**Polar metabolites in colonic mucosa of conventional, germ-free and colonized germ-free mice after acute restraint stress (early-eluting positive mode)**

Colonic mucosal scrapings were taken from adult male C57BL/6 mice of three microbial states: conventionally raised, germ-free, and germ-free mice moved at weaning into standard housing with used bedding from conventional mice so they acquired a microbiota. Within each state, mice were either left unstressed or restrained in a tube for 15 minutes and sampled immediately or 45 minutes later. Comparing the three microbial states separates host metabolites from those made or transformed by gut bacteria.

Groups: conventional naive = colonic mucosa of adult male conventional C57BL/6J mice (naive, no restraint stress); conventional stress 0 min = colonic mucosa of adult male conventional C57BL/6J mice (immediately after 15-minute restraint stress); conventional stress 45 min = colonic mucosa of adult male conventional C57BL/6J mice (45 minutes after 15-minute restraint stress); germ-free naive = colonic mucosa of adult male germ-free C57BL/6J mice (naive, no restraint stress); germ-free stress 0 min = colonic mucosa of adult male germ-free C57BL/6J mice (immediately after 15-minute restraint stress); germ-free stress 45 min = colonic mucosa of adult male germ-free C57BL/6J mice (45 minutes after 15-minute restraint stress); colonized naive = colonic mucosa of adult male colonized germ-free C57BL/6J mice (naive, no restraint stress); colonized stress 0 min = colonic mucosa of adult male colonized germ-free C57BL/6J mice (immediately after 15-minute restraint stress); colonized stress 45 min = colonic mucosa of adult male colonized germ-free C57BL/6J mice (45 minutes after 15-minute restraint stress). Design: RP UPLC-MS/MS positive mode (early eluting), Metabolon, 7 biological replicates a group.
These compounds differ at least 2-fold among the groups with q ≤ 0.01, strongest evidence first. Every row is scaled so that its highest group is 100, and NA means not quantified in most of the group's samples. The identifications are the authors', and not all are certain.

molecule	conventional naive	conventional stress 0 min	conventional stress 45 min	germ-free naive	germ-free stress 0 min	germ-free stress 45 min	colonized naive	colonized stress 0 min	colonized stress 45 min
Nicotinic acid	93	100	82	<1	<1	<1	31	75	80
Trimethylamine N-oxide	87	72	77	<1	<1	<1	76	100	90
Imidazolepropionic acid	48	51	71	<1	1	<1	25	41	100
N-Acetylputrescine	29	25	45	2	4	3	47	53	100
N,N,N-Trimethyl-5-aminovaleric acid	100	81	92	7	6	8	57	58	86
5-Aminovaleric acid	35	15	49	2	1	1	26	69	100
Deoxycarnitine	61	68	100	6	8	8	71	45	82
2-Oxoarginine (tentative)	8	7	7	84	100	81	7	9	9
1-Methylinosine	8	7	8	98	100	68	5	7	7
N-Acetylarginine	13	9	14	92	83	100	8	15	13
N,N,N-Trimethyl-alanylproline betaine	8	6	8	96	100	83	4	9	11
Ophthalmic acid	45	45	100	5	6	12	37	45	85
Fructosyllysine	11	13	13	100	92	79	7	16	14
Formiminoglutamic acid	100	50	87	7	7	8	47	74	77
N6,N6,N6-Trimethyllysine	22	27	36	96	100	97	15	25	35
Serotonin	56	99	100	3	3	4	7	8	5
Pipecolic acid	92	72	100	18	18	22	60	64	82
IMP	64	56	56	8	3	28	62	70	100
AMP	73	100	86	10	9	16	61	61	66
Threonine	34	36	38	100	95	94	27	29	36
3-Ureidoisobutyric acid	52	39	68	8	13	19	55	93	100
GMP	97	98	100	12	6	37	90	87	97
Riboflavin	20	13	25	100	64	66	11	14	22
Serine	35	31	35	100	95	100	28	31	33
Glutamine	34	22	43	79	100	100	28	32	44
1-Pyrroline-5-carboxylic acid	21	23	21	97	100	95	14	20	17
Proline	36	33	34	100	95	90	27	36	34
gamma-Glutamyl-epsilon-lysine	24	20	26	100	98	89	16	25	27
N1-Methyl-4-pyridone-3-carboxamide	26	23	38	77	100	97	25	38	40
CAR 4:0	57	51	72	14	19	19	86	100	95
CAR 6:0;DC	25	18	35	85	90	100	32	31	43
Aspartic acid	46	36	52	100	80	93	35	34	49
2'-O-Methylcytidine	26	26	25	100	89	50	17	29	25
Methionine sulfoxide	44	32	40	93	100	100	27	36	40
Kynurenine	19	22	24	100	54	98	11	22	39
N-alpha-Acetylornithine	21	22	26	6	12	9	41	59	100
N-Monomethylarginine	41	37	41	100	88	95	30	36	38
Tryptophan	39	39	50	100	85	90	30	37	42
Arginine	35	30	37	100	98	78	32	31	37
Spermine	26	16	18	58	100	87	36	35	42
Asparagine	35	32	40	94	95	100	31	32	33
Tyrosine	50	43	46	100	90	88	36	45	45
CAR 4:0;OH	86	62	86	27	24	37	61	69	100
3-Methylhistidine	48	31	64	100	77	100	26	42	57
CAR 4:1	78	63	69	28	21	28	55	72	100
Sarcosine	73	65	89	23	22	24	61	60	100
Glycitein	46	30	45	100	95	91	20	13	19
Ascorbic acid	59	80	93	27	8	11	100	42	58
3-Ureidopropionic acid	45	56	59	20	32	22	65	100	59
N-Acetylasparagine	29	21	36	75	75	100	44	57	54
N-Methyl-GABA	62	71	76	27	33	26	78	100	86
Urea	29	17	45	85	100	86	34	36	45
4-Hydroxybutyric acid	100	83	89	26	27	29	41	60	70
Betaine aldehyde	48	40	40	100	77	99	30	30	41
Prolylglycine	35	42	34	89	100	89	32	35	33
Isoputreanine	37	35	50	100	100	97	29	44	41
Ornithine	51	55	61	100	70	85	31	40	48
Glutathione	3	6	5	22	50	100	8	4	5
Glutamic acid gamma-methyl ester	59	35	62	68	80	100	40	40	62
gamma-Glutamylhistidine	49	54	74	100	66	78	12	53	38
Spermidine	36	26	36	80	100	99	38	48	44
Fucose	79	98	100	32	25	34	60	77	80
Imidazolelactic acid	54	54	74	26	51	22	43	67	100
Argininosuccinic acid	33	43	50	84	99	100	24	22	45
N6,N6-Dimethyllysine	40	33	59	100	98	87	44	53	69
N-Acetylisoputreanine	46	38	59	100	94	86	31	47	53
N-Acetylglucosaminylasparagine	38	47	69	96	90	100	34	36	38
N1-Methyl-2-pyridone-5-carboxamide	35	38	42	67	100	87	35	62	48
4-Guanidinobutanoic acid	25	19	18	88	100	73	19	46	34
Adenine	78	100	100	31	26	30	52	63	61
Quinolinic acid	63	63	84	35	55	31	41	100	74
5-Hydroxyindoleacetic acid	65	100	90	25	19	45	28	36	20
Phe-Gly	28	22	26	59	100	83	36	39	35
Succinylcarnitine	42	51	42	100	64	57	28	45	36
Cystathionine	71	80	100	41	29	44	45	54	75
gamma-Glutamyltryptophan	29	37	56	100	58	47	11	34	27
gamma-Glutamylmethionine	29	43	43	100	63	46	18	47	29
Glycerophosphoglycerol	35	33	37	63	76	100	26	32	37
3-Amino-2-piperidone	30	36	44	68	100	75	41	48	54
Nicotinic acid riboside	14	22	32	100	59	39	17	20	27
1-Methyl-4-imidazoleacetic acid	64	87	100	30	59	40	60	83	87
N-Acetylglycine	75	69	100	38	41	49	55	73	88
N-Acetylglutamic acid	100	92	100	42	41	44	55	98	84
Hydroxy-N6,N6,N6-trimethyllysine (tentative)	40	27	40	36	36	31	53	58	100
Glycerol 3-phosphate	65	84	100	38	36	36	58	92	98
Cysteine-glutathione disulfide	77	45	91	97	100	82	19	91	58
Tiglylcarnitine	39	33	45	100	64	90	38	32	38
Hypotaurine	66	100	95	35	37	55	54	56	80
Nicotinamide N-oxide	35	29	33	83	93	100	37	42	53
Methyl glucopyranoside	100	82	98	34	51	65	75	53	69
N6-Carboxyethyllysine	25	23	43	44	46	50	31	39	100
N6-Carboxymethyllysine	19	14	28	43	47	47	20	26	100
dCMP	47	63	100	44	30	25	26	58	50
Histidine methyl ester	43	38	56	80	97	100	33	23	31
gamma-Glutamylglutamic acid	55	62	100	60	35	47	20	48	54
1-Methylhistidine	39	40	68	67	88	100	34	38	77
Homocitrulline	46	65	64	63	67	100	31	26	66
CMP	75	86	100	50	39	57	60	72	80
Carboxymethylarginine	39	57	100	89	85	91	18	23	89
Alanylleucine	24	17	30	64	100	61	26	30	35
1-Methylhistamine	61	32	63	21	26	25	39	100	76
gamma-Glutamylserine	56	69	72	100	76	82	23	66	41
Dihydrobiopterin	55	49	63	43	47	48	71	60	100
Cytosine	54	55	74	36	56	21	49	100	72
Tryptophylglycine	19	21	17	100	71	40	21	25	24
N-Acetylglutamine	100	63	87	32	69	72	57	79	92
CAR 5:0	81	42	100	78	56	74	70	78	100
Thioproline	74	77	100	56	34	42	44	66	58
Cadaverine	37	28	31	100	53	44	22	35	63
gamma-Glutamylglycine	82	100	96	55	47	55	29	82	62
gamma-Glutamylleucine	67	76	86	100	93	60	21	82	52
Carboxyethyl-GABA	66	79	100	38	49	35	39	72	78
beta-Guanidinopropionic acid	67	63	75	32	32	35	77	89	100
gamma-Glutamylglutamine	54	59	100	57	62	58	24	57	60
gamma-Glutamylthreonine	76	91	100	36	35	42	30	92	65
Leucylglutamine (tentative)	35	26	38	76	100	90	38	35	41
N1-Acetylspermidine or N8-Acetylspermidine	46	37	43	51	100	57	32	48	51
Dihydroxyacetone phosphate	37	33	39	67	100	100	57	37	40
gamma-Glutamyllysine	67	81	88	87	73	63	26	100	59
Urocanic acid	69	45	63	71	97	68	51	100	94
CAR 3:0;DC	76	73	100	55	59	49	62	86	93
gamma-Glutamylvaline	90	92	97	77	61	73	29	100	63
Phosphoserine	65	89	100	81	39	96	38	84	74
2-Pyrrolidineacetic acid	100	56	81	35	38	37	55	48	59
N-Acetylmethionine sulfoxide	96	61	79	70	98	61	43	100	72
N-Acetylhistidine	45	42	55	54	100	45	37	74	75

Microbiota-dependent metabolites such as trimethylamine N-oxide, imidazole propionate, 5-aminovalerate and N,N,N-trimethyl-5-aminovalerate are near the detection floor in germ-free mucosa and present in both colonized groups, while free amino acids such as threonine, serine and proline are higher in germ-free mucosa, consistent with the absence of microbial consumption. Serotonin is high only in conventional mice and stays low in the colonized germ-free mice, so colonization at weaning did not restore it here. Mucosal scrapings may carry some luminal content.